Leaf metabolites across a drought time course in wild-type and hda6 mutant Arabidopsis thaliana

Three-week-old Arabidopsis plants were either kept well watered or had water withheld for 9, 12 or 14 days before rosette leaves were harvested and analysed by GC-TOF-MS after methoximation and silylation. Plants were either the wild-type Col-0 reporter line or the axe1-5 mutant in that background, which is defective in the histone deacetylase HDA6. The study proposes that drought diverts glycolytic flux into acetate, which primes jasmonate signalling and drought tolerance, and that this switch depends on HDA6.

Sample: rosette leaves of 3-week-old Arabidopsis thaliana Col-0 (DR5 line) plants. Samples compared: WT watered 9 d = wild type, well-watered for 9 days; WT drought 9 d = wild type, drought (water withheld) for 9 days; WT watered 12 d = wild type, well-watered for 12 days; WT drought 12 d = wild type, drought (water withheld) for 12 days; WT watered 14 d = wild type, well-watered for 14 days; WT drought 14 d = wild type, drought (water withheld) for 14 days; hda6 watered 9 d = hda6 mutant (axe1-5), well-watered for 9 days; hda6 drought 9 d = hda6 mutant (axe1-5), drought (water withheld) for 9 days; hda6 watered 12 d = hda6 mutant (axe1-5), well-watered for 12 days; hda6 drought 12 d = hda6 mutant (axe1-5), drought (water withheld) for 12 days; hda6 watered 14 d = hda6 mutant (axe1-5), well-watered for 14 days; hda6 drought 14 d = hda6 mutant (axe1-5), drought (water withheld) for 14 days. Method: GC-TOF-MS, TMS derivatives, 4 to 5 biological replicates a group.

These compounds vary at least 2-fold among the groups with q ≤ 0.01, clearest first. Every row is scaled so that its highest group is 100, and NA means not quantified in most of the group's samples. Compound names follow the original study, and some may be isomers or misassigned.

compound,WT watered 9 d,WT drought 9 d,WT watered 12 d,WT drought 12 d,WT watered 14 d,WT drought 14 d,hda6 watered 9 d,hda6 drought 9 d,hda6 watered 12 d,hda6 drought 12 d,hda6 watered 14 d,hda6 drought 14 d
"Threonic acid-1,4-lactone",67,100,<1,1,61,82,93,88,5,<1,35,82
Tryptophan,2,2,2,14,2,100,2,2,2,6,3,15
Galactose,85,46,47,31,36,2,62,100,63,34,85,<1
Raffinose,7,9,1,45,29,66,<1,6,3,48,7,100
Isoleucine,4,3,3,37,2,100,4,4,2,13,4,12
Serine,14,8,31,100,3,10,12,9,22,91,7,3
Phenylalanine,10,9,6,28,8,100,13,12,6,13,10,23
Isocitric acid,12,6,6,26,23,100,<1,19,7,17,23,38
Glutamine,12,5,10,23,2,18,100,11,19,35,14,6
Suberic acid,39,22,38,100,23,24,<1,15,33,71,17,25
2-Aminoadipic acid,5,5,4,22,5,100,6,7,3,6,6,20
3-Aminopiperidin-2-one,8,2,17,7,3,3,100,6,9,5,34,1
Valine,11,10,12,57,7,100,10,12,8,25,11,22
Asparagine,15,6,16,21,4,15,100,17,19,28,28,5
Galactinol,10,8,5,50,25,64,7,11,7,59,8,100
Fumaric acid,29,12,15,79,67,52,3,28,18,100,35,96
Arginine,10,2,28,14,3,10,100,9,19,12,46,1
Ribose,17,8,17,25,7,20,100,21,18,31,29,7
Histidine,10,9,7,29,5,100,19,10,8,18,16,17
Threonine,21,16,24,79,10,100,30,29,24,58,22,24
Alanine,16,8,9,100,7,59,9,28,20,76,11,20
Methionine,20,12,24,76,6,100,18,26,25,40,19,37
Sucrose,21,18,17,54,20,100,18,23,18,33,19,51
Tyrosine,7,5,6,25,2,100,4,4,5,4,4,4
alpha-Tocopherol,9,5,4,15,29,100,5,11,5,11,17,48
Threonic acid,26,10,17,58,28,100,18,24,13,49,14,24
Pyroglutamic acid,28,18,28,52,12,27,100,34,29,58,26,18
myo-Inositol,36,27,17,85,28,100,22,36,16,58,25,56
beta-Alanine,42,19,33,94,7,87,51,37,32,100,10,15
2-Oxoglutaric acid,16,4,4,3,19,100,9,29,9,4,25,37
Glyceric acid,17,21,9,65,34,100,4,57,27,68,33,43
Glycine,24,15,24,89,13,62,27,21,33,100,25,13
Phosphoric acid,36,34,38,100,19,56,58,57,37,91,30,43
Serotonin,22,20,14,24,28,100,20,29,11,16,21,39
Ornithine,9,2,12,20,7,9,100,11,10,16,31,7
Proline,24,22,24,81,22,100,26,28,21,50,25,30
4-Aminobutyric acid,28,24,11,12,26,100,14,46,10,13,31,39
Quinic acid,60,34,57,78,27,11,55,37,100,74,38,33
Malic acid,26,18,25,100,40,88,18,44,29,93,42,69
Aspartic acid,55,43,28,100,23,44,79,68,32,83,34,42
"1,3-Diaminopropane",23,11,15,28,12,19,100,31,25,44,26,19
Lysine,36,37,35,100,16,84,61,39,18,65,61,47
Xylose,44,40,35,96,42,100,26,39,31,72,34,70
Galacturonic acid,51,30,43,100,29,34,29,38,43,89,32,40
Dihydrouracil,80,92,100,18,68,96,42,61,63,72,30,33
Glutamic acid,62,43,47,62,38,75,100,77,45,70,53,61
Cystine,10,18,6,10,19,100,6,5,8,25,10,33
Fructose 6-phosphate,22,23,18,39,25,100,23,26,20,29,20,41
Phytol,34,30,35,42,38,100,35,38,35,35,33,53
myo-Inositol 1-phosphate,62,56,41,95,33,86,89,100,44,97,55,58
Citric acid,63,25,40,47,59,67,36,100,91,95,93,64
Aconitic acid,59,24,34,18,19,13,100,36,29,96,59,29

Aromatic and branched-chain amino acids such as tryptophan, tyrosine, phenylalanine, isoleucine and valine rise sharply in wild-type leaves after 14 days of drought, a familiar sign of stress-induced protein breakdown and osmotic adjustment, but stay much lower in the drought-treated mutant at the same time. The raffinose-family sugars raffinose and galactinol instead peak in the mutant after 14 days of drought. Levels are per fresh weight, so water loss from drying leaves can raise apparent concentrations under drought.